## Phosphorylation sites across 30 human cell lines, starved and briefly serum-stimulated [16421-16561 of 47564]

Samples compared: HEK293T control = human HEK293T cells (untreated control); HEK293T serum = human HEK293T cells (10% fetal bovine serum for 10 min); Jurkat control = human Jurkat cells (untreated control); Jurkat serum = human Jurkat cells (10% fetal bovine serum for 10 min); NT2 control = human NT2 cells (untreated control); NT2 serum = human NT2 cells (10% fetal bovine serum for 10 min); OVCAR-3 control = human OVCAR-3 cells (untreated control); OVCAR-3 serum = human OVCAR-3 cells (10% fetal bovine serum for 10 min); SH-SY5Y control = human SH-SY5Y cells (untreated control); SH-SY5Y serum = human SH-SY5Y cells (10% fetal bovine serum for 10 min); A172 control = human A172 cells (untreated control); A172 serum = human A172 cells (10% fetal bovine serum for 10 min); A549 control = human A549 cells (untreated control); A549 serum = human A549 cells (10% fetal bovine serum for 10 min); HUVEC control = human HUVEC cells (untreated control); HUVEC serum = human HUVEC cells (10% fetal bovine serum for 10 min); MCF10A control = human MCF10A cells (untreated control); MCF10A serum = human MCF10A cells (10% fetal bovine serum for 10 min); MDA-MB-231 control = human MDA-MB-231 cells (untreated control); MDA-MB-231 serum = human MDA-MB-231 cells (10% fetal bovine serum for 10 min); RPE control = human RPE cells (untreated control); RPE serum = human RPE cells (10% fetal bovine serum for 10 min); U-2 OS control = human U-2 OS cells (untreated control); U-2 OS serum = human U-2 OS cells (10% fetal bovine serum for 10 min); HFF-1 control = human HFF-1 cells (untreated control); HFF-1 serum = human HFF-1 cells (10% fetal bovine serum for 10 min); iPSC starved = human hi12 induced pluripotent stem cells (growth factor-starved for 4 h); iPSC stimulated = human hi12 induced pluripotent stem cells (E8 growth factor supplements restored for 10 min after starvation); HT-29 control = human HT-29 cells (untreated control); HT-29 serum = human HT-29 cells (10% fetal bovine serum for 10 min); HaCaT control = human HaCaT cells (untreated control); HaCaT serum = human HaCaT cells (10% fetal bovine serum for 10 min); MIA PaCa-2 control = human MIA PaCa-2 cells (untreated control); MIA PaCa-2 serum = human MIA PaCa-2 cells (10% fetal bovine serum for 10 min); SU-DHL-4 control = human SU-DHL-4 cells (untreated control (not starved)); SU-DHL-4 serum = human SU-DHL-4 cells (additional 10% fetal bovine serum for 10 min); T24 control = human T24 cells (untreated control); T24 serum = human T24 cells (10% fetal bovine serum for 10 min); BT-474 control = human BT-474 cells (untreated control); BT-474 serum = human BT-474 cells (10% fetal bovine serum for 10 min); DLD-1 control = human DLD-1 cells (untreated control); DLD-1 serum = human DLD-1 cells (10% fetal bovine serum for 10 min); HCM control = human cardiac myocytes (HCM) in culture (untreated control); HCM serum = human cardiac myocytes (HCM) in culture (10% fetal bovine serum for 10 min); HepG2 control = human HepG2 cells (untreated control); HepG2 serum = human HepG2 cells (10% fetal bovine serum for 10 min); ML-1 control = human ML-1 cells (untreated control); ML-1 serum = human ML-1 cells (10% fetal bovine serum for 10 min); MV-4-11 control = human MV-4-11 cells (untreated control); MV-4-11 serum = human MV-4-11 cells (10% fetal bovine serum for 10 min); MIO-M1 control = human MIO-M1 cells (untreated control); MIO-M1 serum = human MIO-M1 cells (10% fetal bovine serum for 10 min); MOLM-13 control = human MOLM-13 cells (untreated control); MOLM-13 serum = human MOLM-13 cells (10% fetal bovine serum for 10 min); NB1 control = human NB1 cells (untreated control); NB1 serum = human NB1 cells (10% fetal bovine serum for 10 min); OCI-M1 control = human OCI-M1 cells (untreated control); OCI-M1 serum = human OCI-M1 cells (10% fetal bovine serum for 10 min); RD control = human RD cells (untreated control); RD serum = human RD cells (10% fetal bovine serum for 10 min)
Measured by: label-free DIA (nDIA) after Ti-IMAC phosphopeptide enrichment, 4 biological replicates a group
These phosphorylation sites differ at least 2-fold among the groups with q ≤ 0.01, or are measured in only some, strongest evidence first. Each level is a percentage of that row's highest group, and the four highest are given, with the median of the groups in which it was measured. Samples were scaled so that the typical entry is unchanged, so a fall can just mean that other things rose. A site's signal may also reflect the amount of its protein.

| gene | residue | accession | levels |
| --- | --- | --- | --- |
| ATF7IP | S899 | Q6VMQ6 | NT2 control (100), iPSC starved (94), iPSC stimulated (88), BT-474 serum (79), median of 46 (26) |
| AKT2 | T451 | P31751 | MIA PaCa-2 serum (100), MIA PaCa-2 control (82), MV-4-11 serum (82), OVCAR-3 serum (61), median of 36 (14) |
| DENND4C | T975 | Q5VZ89 | A172 control (100), A172 serum (81), HCM serum (71), HCM control (64), median of 32 (15) |
| CCDC88A | S1020 | Q3V6T2 | RD control (100), RD serum (94), SU-DHL-4 control (81), SU-DHL-4 serum (70), median of 50 (24) |
| CEP152 | S1461 | O94986 | SU-DHL-4 serum (100), SU-DHL-4 control (89), MOLM-13 control (82), MOLM-13 serum (81), median of 60 (45) |
| WDR46 | S41 | O15213 | OCI-M1 control (100), OCI-M1 serum (96), MOLM-13 serum (85), MOLM-13 control (84), median of 60 (33) |
| RER1 | S2 | O15258 | OVCAR-3 control (100), OVCAR-3 serum (87), MCF10A control (84), MCF10A serum (73), median of 58 (31) |
| MLXIP | S9 | Q9HAP2 | HUVEC control (100), RD control (100), HT-29 control (95), HT-29 serum (89), median of 60 (32) |
| CAMKK2 | S511 | Q96RR4 | MCF10A control (100), MCF10A serum (88), ML-1 serum (51), MIA PaCa-2 serum (48), median of 60 (15) |
| DENND3 | S445 | A2RUS2 | MV-4-11 serum (100), MV-4-11 control (69), MOLM-13 control (45), MOLM-13 serum (45), median of 16 (1) |
| ITPRID2 | S739 | P28290 | HUVEC control (100), HUVEC serum (97), RPE control (87), RPE serum (86), median of 60 (34) |
| ESCO1 | S523 | Q5FWF5 | Jurkat control (100), OCI-M1 control (91), Jurkat serum (83), OCI-M1 serum (80), median of 46 (17) |
| CCDC18 | S1355 | Q5T9S5 | MOLM-13 serum (100), MOLM-13 control (97), RD control (93), MV-4-11 control (89), median of 60 (26) |
| CLASP2 | S14 | O75122 | MDA-MB-231 serum (100), A172 serum (70), iPSC stimulated (65), A549 control (61), median of 52 (20) |
| AGFG1 | T351 | P52594 | HCM control (100), HCM serum (65), RD control (41), MCF10A serum (40), median of 32 (17) |
| NF1 | S2496 | P21359 | OVCAR-3 control (100), OVCAR-3 serum (93), T24 control (68), HT-29 serum (68), median of 48 (18) |
| FOSL2 | S230 | P15408 | HaCaT control (100), HaCaT serum (97), U-2 OS control (52), MV-4-11 serum (37), median of 32 (13) |
| THRAP3 | S622 | Q9Y2W1 | OCI-M1 control (100), OCI-M1 serum (98), HT-29 control (92), HT-29 serum (74), median of 60 (16) |
| LZTS3 | S316 | O60299 | HepG2 serum (100), HepG2 control (73), U-2 OS control (51), iPSC stimulated (44), median of 18 (8) |
| KANK4 | S164 | Q5T7N3 | HepG2 serum (100), HepG2 control (85), MIA PaCa-2 control (84), MIA PaCa-2 serum (78), median of 10 (19) |
| TACC2 | S2321 | O95359 | MCF10A serum (100), MCF10A control (87), A549 serum (80), A549 control (64), median of 56 (21) |
| TACC2 | S2317 | O95359 | MCF10A serum (100), MCF10A control (88), A549 serum (80), A549 control (64), median of 56 (21) |
| PTGES3 | S44 | Q15185 | MV-4-11 serum (100), MOLM-13 serum (98), MOLM-13 control (96), MV-4-11 control (84), median of 50 (28) |
| PHACTR4 | S270 | Q8IZ21 | ML-1 serum (100), DLD-1 serum (83), ML-1 control (80), SU-DHL-4 serum (76), median of 60 (21) |
| SPAG5 | S401 | Q96R06 | Jurkat serum (100), Jurkat control (96), OVCAR-3 serum (78), OCI-M1 serum (77), median of 26 (22) |
| ARHGAP5 | S590 | Q13017 | T24 serum (100), MCF10A serum (89), DLD-1 serum (84), ML-1 serum (68), median of 22 (14) |
| NRBF2 | S268 | Q96F24 | U-2 OS serum (100), A172 serum (61), U-2 OS control (51), MDA-MB-231 serum (49), median of 22 (17) |
| SGO1 | S256 | Q5FBB7 | NT2 control (100), SU-DHL-4 control (43), Jurkat control (43), SU-DHL-4 serum (37), median of 44 (9) |
| PHACTR1 | T104 | Q9C0D0 | SH-SY5Y control (100), SH-SY5Y serum (54), NT2 control (51), HFF-1 control (50), median of 14 (14) |
| EDC4 | S879 | Q6P2E9 | U-2 OS serum (100), Jurkat serum (99), iPSC stimulated (71), HUVEC serum (65), median of 56 (19) |
| NFATC2IP | S338 | Q8NCF5 | SU-DHL-4 serum (100), MIA PaCa-2 control (86), Jurkat serum (86), HaCaT control (79), median of 58 (29) |
| THSD4 | S557 | Q6ZMP0 | HFF-1 serum (100), HCM serum (82), HFF-1 control (71), HCM control (64), median of 8 (5) |
| PSD4 | S469 | Q8NDX1 | Jurkat control (100), Jurkat serum (94), MV-4-11 serum (51), MV-4-11 control (46), median of 14 (23) |
| SORBS2 | S278 | O94875 | HUVEC control (100), HUVEC serum (79), ML-1 serum (54), ML-1 control (52), median of 26 (10) |
| IRF2BP2 | S175 | Q7Z5L9 | HepG2 serum (100), HepG2 control (95), MCF10A control (83), A549 control (80), median of 60 (42) |
| ZNF652 | S57 | Q9Y2D9 | BT-474 control (100), BT-474 serum (98), HepG2 control (42), HepG2 serum (40), median of 60 (13) |
| RTN3 | S575 | O95197 | OCI-M1 serum (100), OVCAR-3 serum (90), OCI-M1 control (81), A172 serum (51), median of 28 (22) |
| FNIP2 | S726 | Q9P278 | NB1 serum (100), NB1 control (93), RPE serum (68), RPE control (65), median of 36 (9) |
| SENP3 | S181 | Q9H4L4 | OCI-M1 control (100), OCI-M1 serum (94), DLD-1 control (82), HCM control (78), median of 60 (35) |
| RAB3IL1 | S179 | Q8TBN0 | HEK293T control (100), BT-474 control (96), BT-474 serum (92), NT2 control (90), median of 36 (47) |
| WDR20 | T399 | Q8TBZ3 | BT-474 serum (100), NB1 control (98), NB1 serum (94), BT-474 control (94), median of 18 (18) |
| MAF1 | T64 | Q9H063 | T24 serum (100), U-2 OS control (85), A172 serum (71), OCI-M1 control (68), median of 38 (14) |
| NDRG3 | T329 | Q9UGV2 | A172 control (100), A172 serum (96), HUVEC control (72), RD control (71), median of 50 (14) |
| TBX3 | S432 | O15119 | NB1 control (100), NB1 serum (90), SH-SY5Y control (77), SH-SY5Y serum (72), median of 26 (22) |
| NF1 | S2597 | P21359 | RPE serum (100), HFF-1 serum (84), MIA PaCa-2 serum (75), MCF10A serum (70), median of 56 (24) |
| ALYREF | S239 | Q86V81 | U-2 OS serum (100), Jurkat serum (82), U-2 OS control (70), Jurkat control (68), median of 60 (29) |
| TNRC6A | S1212 | Q8NDV7 | HCM control (100), HCM serum (54), HT-29 control (21), HEK293T control (18), median of 26 (3) |
| STIM1 | S621 | Q13586 | HCM serum (100), MCF10A serum (96), HFF-1 serum (88), T24 serum (54), median of 12 (<1) |
| ITPR1 | T800 | Q14643 | OCI-M1 serum (100), OCI-M1 control (85), NB1 control (78), NB1 serum (69), median of 12 (10) |
| MARK2 | T560 | Q7KZI7 | BT-474 control (100), BT-474 serum (87), NB1 control (12), HEK293T control (11), median of 12 (<1) |
| SCYL2 | T810 | Q6P3W7 | RD control (100), BT-474 control (81), RD serum (63), HCM serum (39), median of 28 (15) |
| PPFIBP2 | S363 | Q8ND30 | HT-29 serum (100), HT-29 control (94), BT-474 serum (79), BT-474 control (78), median of 52 (16) |
| PSD3 | T805 | Q9NYI0 | HCM serum (100), MIO-M1 serum (14), RPE serum (12), NB1 serum (12), median of 12 (5) |
| MAP7D1 | T97 | Q3KQU3 | MIO-M1 serum (100), HCM serum (91), MIO-M1 control (71), HCM control (63), median of 60 (18) |
| CRACDL | S113 | Q6NV74 | BT-474 control (100), BT-474 serum (88), HT-29 serum (67), MCF10A control (57), median of 24 (27) |
| FLNA | S2083 | P21333 | HFF-1 serum (100), HFF-1 control (99), MIO-M1 serum (67), MIO-M1 control (66), median of 22 (23) |
| SNTB2 | S393 | Q13425 | HUVEC control (100), HUVEC serum (89), HCM control (71), HCM serum (51), median of 58 (13) |
| SRRM2 | S895 | Q9UQ35 | SU-DHL-4 serum (100), SU-DHL-4 control (84), MV-4-11 serum (73), NT2 control (68), median of 20 (40) |
| SUPT7L | S323 | O94864 | SH-SY5Y serum (100), NB1 control (88), NB1 serum (77), MV-4-11 serum (63), median of 54 (17) |
| LAT2 | S86 | Q9GZY6 | MOLM-13 control (100), MOLM-13 serum (82), MV-4-11 control (68), MV-4-11 serum (67), median of 12 (25) |
| LCP1 | S474 | P13796 | SU-DHL-4 control (100), SU-DHL-4 serum (84), MOLM-13 serum (41), MV-4-11 control (36), median of 16 (10) |
| MVD | S96 | P53602 | MCF10A control (100), HepG2 serum (89), HepG2 control (82), SU-DHL-4 control (74), median of 60 (20) |
| MRPS18B | S38 | Q9Y676 | HEK293T serum (100), A549 serum (98), A549 control (98), HaCaT control (87), median of 60 (35) |
| PLEKHA5 | S471 | Q9HAU0 | NT2 control (100), iPSC starved (85), HFF-1 serum (81), iPSC stimulated (79), median of 48 (24) |
| ZBTB4 | T983 | Q9P1Z0 | HFF-1 control (100), RPE control (91), RPE serum (76), MCF10A control (66), median of 42 (27) |
| NUMB | S634 | P49757 | HFF-1 control (100), HFF-1 serum (95), HCM serum (69), HCM control (67), median of 60 (23) |
| NFIB | S364 | O00712 | HCM serum (100), OVCAR-3 serum (96), OVCAR-3 control (67), HCM control (53), median of 24 (16) |
| HNRNPM | S637 | P52272 | MV-4-11 serum (100), MV-4-11 control (100), MOLM-13 control (53), HaCaT serum (41), median of 54 (7) |
| TMEM169 | S51 | Q96HH4 | NB1 serum (100), NB1 control (90), ML-1 control (63), ML-1 serum (33), median of 20 (8) |
| CDK13 | S325 | Q14004 | Jurkat control (100), Jurkat serum (91), NT2 control (73), SU-DHL-4 control (69), median of 50 (21) |
| LIG1 | T183 | P18858 | SU-DHL-4 control (100), MOLM-13 control (95), SU-DHL-4 serum (84), MOLM-13 serum (79), median of 60 (44) |
| ARHGAP31 | S387 | Q2M1Z3 | HUVEC control (100), U-2 OS control (91), MIO-M1 control (76), SH-SY5Y control (40), median of 26 (6) |
| TSPOAP1 | S1091 | O95153 | MOLM-13 control (100), MOLM-13 serum (79), RPE control (1), Jurkat control (<1), median of 12 (<1) |
| KANK2 | S246 | Q63ZY3 | HFF-1 control (100), HCM control (59), RPE control (47), MIO-M1 control (30), median of 28 (7) |
| IWS1 | S198 | Q96ST2 | MIA PaCa-2 control (100), Jurkat control (82), SU-DHL-4 serum (71), T24 serum (69), median of 30 (3) |
| PSME3 | S24 | P61289 | MCF10A serum (100), MCF10A control (84), A549 control (59), MDA-MB-231 control (58), median of 40 (15) |
| BYSL | S167 | Q13895 | HepG2 control (100), HepG2 serum (93), A172 control (85), A172 serum (78), median of 58 (24) |
| RBBP6 | S815 | Q7Z6E9 | MV-4-11 control (100), T24 serum (73), MV-4-11 serum (57), T24 control (48), median of 48 (14) |
| HUWE1 | S2918 | Q7Z6Z7 | NT2 serum (100), HaCaT serum (98), HaCaT control (91), MDA-MB-231 serum (89), median of 46 (36) |
| MIOS | T342 | Q9NXC5 | HepG2 serum (100), iPSC stimulated (59), HepG2 control (53), DLD-1 control (47), median of 26 (17) |
| KIF2C | S111 | Q99661 | U-2 OS control (100), NT2 control (85), T24 serum (82), U-2 OS serum (78), median of 20 (39) |
| DOT1L | S834 | Q8TEK3 | HepG2 serum (100), HepG2 control (98), MOLM-13 serum (77), MOLM-13 control (77), median of 60 (25) |
| FOXK2 | Y261 | Q01167 | U-2 OS serum (100), U-2 OS control (96), BT-474 control (87), A549 control (84), median of 36 (37) |
| COPRS | S61 | Q9NQ92 | HCM serum (100), MIO-M1 serum (57), A172 serum (48), HCM control (34), median of 36 (11) |
| WDR18 | S368 | Q9BV38 | Jurkat control (100), Jurkat serum (59), HepG2 control (55), NT2 serum (50), median of 42 (19) |
| MYPOP | S202 | Q86VE0 | HepG2 serum (100), HepG2 control (100), MV-4-11 serum (98), MV-4-11 control (91), median of 60 (30) |
| LATS1 | S84 | O95835 | HUVEC serum (100), HUVEC control (92), OVCAR-3 control (74), OVCAR-3 serum (61), median of 52 (12) |
| CAMKK2 | S495 | Q96RR4 | MCF10A control (100), MCF10A serum (79), ML-1 control (50), ML-1 serum (49), median of 60 (12) |
| LAT | S101 | O43561 | Jurkat control (100), Jurkat serum (86), OCI-M1 serum (45), OCI-M1 control (38), median of 8 (7) |
| ARHGAP22 | S427 | Q7Z5H3 | HCM serum (100), HFF-1 serum (88), HCM control (81), RPE serum (42), median of 14 (13) |
| ZNF593 | S133 | O00488 | OCI-M1 serum (100), MOLM-13 serum (99), Jurkat control (92), iPSC stimulated (88), median of 34 (33) |
| HUWE1 | S1077 | Q7Z6Z7 | DLD-1 control (100), DLD-1 serum (90), Jurkat control (66), SH-SY5Y control (54), median of 18 (3) |
| SEC16A | S2271 | O15027 | HaCaT control (100), HaCaT serum (87), BT-474 control (80), MCF10A control (78), median of 48 (30) |
| ZFP36L2 | S75 | P47974 | HCM serum (100), HCM control (86), HepG2 serum (68), MCF10A control (63), median of 34 (26) |
| PHLDB2 | S334 | Q86SQ0 | HFF-1 control (100), HCM serum (90), HFF-1 serum (84), HCM control (81), median of 46 (38) |
| ITSN1 | S978 | Q15811 | HCM serum (100), HFF-1 serum (48), HCM control (43), MIA PaCa-2 serum (40), median of 56 (8) |
| NCKAP5L | S756 | Q9HCH0 | MIO-M1 control (100), HUVEC serum (95), RD serum (81), RD control (77), median of 34 (30) |
| UTRN | S2760 | P46939 | HepG2 serum (100), HepG2 control (95), HCM serum (59), HCM control (54), median of 42 (9) |
| TEX2 | S170 | Q8IWB9 | NB1 control (100), NB1 serum (70), MCF10A control (69), HUVEC control (67), median of 58 (17) |
| CAST | T546 | P20810 | HaCaT serum (100), HaCaT control (69), OVCAR-3 control (20), HFF-1 serum (19), median of 26 (9) |
| VCL | S820 | P18206 | RPE control (100), RPE serum (100), HFF-1 control (81), MIO-M1 control (63), median of 28 (18) |
| CARMIL1 | S1315 | Q5VZK9 | HaCaT control (100), HT-29 serum (55), HaCaT serum (38), HT-29 control (38), median of 18 (5) |
| RUNDC1 | S75 | Q96C34 | A172 serum (100), iPSC stimulated (91), U-2 OS serum (86), BT-474 control (84), median of 48 (17) |
| RECQL5 | S815 | O94762 | Jurkat serum (100), NT2 serum (100), A549 control (95), SU-DHL-4 serum (93), median of 60 (46) |
| PALM2AKAP2 | S704 | Q9Y2D5 | HUVEC serum (100), HUVEC control (67), MDA-MB-231 serum (47), RPE serum (28), median of 16 (17) |
| SRP72 | T571 | O76094 | iPSC stimulated (100), iPSC starved (100), MIO-M1 control (87), MIO-M1 serum (87), median of 60 (31) |
| PALB2 | S489 | Q86YC2 | NT2 control (100), NT2 serum (78), iPSC starved (77), iPSC stimulated (71), median of 46 (14) |
| STRN4 | S206 | Q9NRL3 | HT-29 control (100), HCM control (75), HEK293T control (72), HCM serum (70), median of 60 (24) |
| AMOTL2 | S759 | Q9Y2J4 | HT-29 serum (100), HT-29 control (98), HFF-1 control (82), OVCAR-3 control (80), median of 48 (27) |
| SORBS1 | Y79 | Q9BX66 | HepG2 serum (100), HepG2 control (70), T24 control (27), DLD-1 control (23), median of 14 (7) |
| MAP4 | S1151 | P27816 | HUVEC serum (100), MDA-MB-231 serum (93), HUVEC control (92), MDA-MB-231 control (85), median of 60 (17) |
| SIRT2 | S368 | Q8IXJ6 | RD control (100), RD serum (96), MV-4-11 serum (90), HT-29 control (88), median of 60 (34) |
| CEP68 | S249 | Q76N32 | HFF-1 serum (100), HFF-1 control (89), RPE control (59), ML-1 control (52), median of 60 (19) |
| ARHGAP42 | Y376 | A6NI28 | RD control (100), RD serum (96), HCM control (96), NB1 serum (92), median of 36 (13) |
| ICAM1 | T530 | P05362 | HepG2 control (100), HepG2 serum (79), SU-DHL-4 control (48), SU-DHL-4 serum (44), median of 22 (2) |
| BCL9L | S88 | Q86UU0 | iPSC starved (100), HaCaT serum (98), HaCaT control (94), iPSC stimulated (93), median of 60 (47) |
| ZC3HC1 | S483 | Q86WB0 | NT2 control (100), RD control (89), NT2 serum (88), RD serum (85), median of 50 (32) |
| PPP1R10 | S471 | Q96QC0 | T24 control (100), iPSC stimulated (68), iPSC starved (62), T24 serum (58), median of 60 (26) |
| ZNF628 | S340 | Q5EBL2 | HT-29 control (100), HT-29 serum (86), MV-4-11 serum (65), MOLM-13 control (60), median of 26 (13) |
| PGM3 | S64 | O95394 | HFF-1 control (100), HFF-1 serum (91), HUVEC control (51), HUVEC serum (50), median of 60 (17) |
| EDC4 | S1380 | Q6P2E9 | SU-DHL-4 control (100), SU-DHL-4 serum (77), MOLM-13 serum (58), OCI-M1 serum (56), median of 58 (12) |
| IRAK1 | S556 | P51617 | A549 serum (100), OVCAR-3 control (88), HT-29 control (85), HT-29 serum (82), median of 60 (26) |
| UBA1 | S793 | P22314 | HFF-1 control (100), HFF-1 serum (86), A172 serum (36), A172 control (36), median of 16 (8) |
| SDC1 | S285 | P18827 | HaCaT control (100), A549 control (74), SH-SY5Y control (64), T24 control (57), median of 26 (15) |
| REPIN1 | S24 | Q9BWE0 | HT-29 control (100), HT-29 serum (69), NT2 control (36), NT2 serum (25), median of 28 (7) |
| GLCCI1 | S105 | Q86VQ1 | SH-SY5Y serum (100), NT2 control (90), SH-SY5Y control (74), SU-DHL-4 control (49), median of 20 (20) |
| PARVB | S170 | Q9HBI1 | HUVEC serum (100), HUVEC control (94), ML-1 control (12), ML-1 serum (11), median of 8 (6) |
| RBL1 | S749 | P28749 | MDA-MB-231 control (100), A549 control (88), MDA-MB-231 serum (77), MOLM-13 serum (77), median of 54 (24) |
| CHD9 | S2118 | Q3L8U1 | MIA PaCa-2 serum (100), SH-SY5Y control (61), MCF10A serum (58), T24 control (44), median of 12 (25) |
| BUB1 | S331 | O43683 | Jurkat control (100), Jurkat serum (84), NT2 control (30), iPSC starved (25), median of 20 (8) |
| MICALL1 | T282 | Q8N3F8 | MCF10A control (100), MCF10A serum (93), RD control (82), DLD-1 serum (80), median of 50 (38) |
| SNAPC4 | S599 | Q5SXM2 | A172 serum (100), A172 control (98), HEK293T serum (90), NT2 control (88), median of 58 (40) |
| ANKRD50 | S1111 | Q9ULJ7 | HUVEC control (100), HUVEC serum (67), T24 control (44), MCF10A control (39), median of 50 (13) |
| AKAP13 | S1932 | Q12802 | ML-1 serum (100), OVCAR-3 serum (78), A549 serum (74), A549 control (70), median of 44 (21) |
| TCF7L1 | S171 | Q9HCS4 | iPSC starved (100), NT2 control (51), NT2 serum (48), iPSC stimulated (46), median of 28 (3) |
| SUB1 | S58 | P53999 | HepG2 control (100), MOLM-13 serum (82), HT-29 control (78), HT-29 serum (75), median of 14 (64) |
| PRKRA | S130 | O75569 | Jurkat serum (100), Jurkat control (75), SU-DHL-4 serum (56), SU-DHL-4 control (55), median of 34 (16) |
| ANK3 | T4219 | Q12955 | HCM serum (100), HCM control (59), BT-474 serum (27), BT-474 control (24), median of 14 (1) |
| TTC28 | S2117 | Q96AY4 | HUVEC serum (100), HUVEC control (99), HFF-1 control (73), RD control (69), median of 34 (17) |
| GPRIN1 | T25 | Q7Z2K8 | RD control (100), U-2 OS serum (80), RD serum (78), U-2 OS control (73), median of 34 (20) |
| DSN1 | S109 | Q9H410 | MIO-M1 serum (100), T24 serum (82), HCM serum (58), MDA-MB-231 serum (57), median of 60 (19) |